Title: Positive-mode metabolite levels in human packed red blood cell units across 42 days of cold storage

Packed red blood cells from healthy adult apheresis donors were leukodepleted, stored at 1–6 °C in ACD-A anticoagulant with AS-3 additive, and sampled weekly for up to 42 days. AS-3 contains glucose and adenine to sustain red cell energy metabolism during refrigeration. The extracts were profiled by reversed-phase LC-MS in positive ion mode. Hypoxanthine, which forms when purines are degraded under oxidant stress, is an established marker of how well stored red cells recover after transfusion.

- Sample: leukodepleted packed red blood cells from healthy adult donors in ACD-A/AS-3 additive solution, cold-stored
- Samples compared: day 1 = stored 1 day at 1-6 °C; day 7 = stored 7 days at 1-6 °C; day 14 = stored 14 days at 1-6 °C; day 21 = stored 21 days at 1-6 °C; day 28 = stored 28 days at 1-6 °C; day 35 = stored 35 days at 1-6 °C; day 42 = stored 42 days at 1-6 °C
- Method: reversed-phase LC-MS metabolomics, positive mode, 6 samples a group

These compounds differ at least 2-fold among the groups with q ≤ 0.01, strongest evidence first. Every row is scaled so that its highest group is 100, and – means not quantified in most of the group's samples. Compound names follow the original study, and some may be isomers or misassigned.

name,day 1,day 7,day 14,day 21,day 28,day 35,day 42
Hypoxanthine,4,4,12,24,48,75,100
5-Oxoproline,12,25,44,55,65,82,100
Biliverdin,95,100,85,53,25,20,9
6-Hydroxykynurenic acid,15,22,36,47,64,82,100
AMP,30,30,48,60,77,89,100
S-Glutathionylcysteine,19,15,23,40,68,85,100
Methionine,100,70,47,29,13,10,10
Adenine,100,72,52,45,34,24,20
Glutathione,100,35,33,30,27,23,21
Pantetheine,40,45,55,64,72,73,100
S-Adenosylmethionine,38,76,92,98,100,85,74
5-Hydroxytryptophan,41,68,70,84,73,100,84

Hypoxanthine and AMP rise progressively while adenine, supplied in the additive, is steadily consumed, reflecting purine breakdown during storage. Reduced glutathione drops sharply within the first week and keeps falling slowly, as S-glutathionylcysteine and 5-oxoproline accumulate, consistent with mounting oxidative load and glutathione turnover. Methionine and biliverdin also decline over the storage period.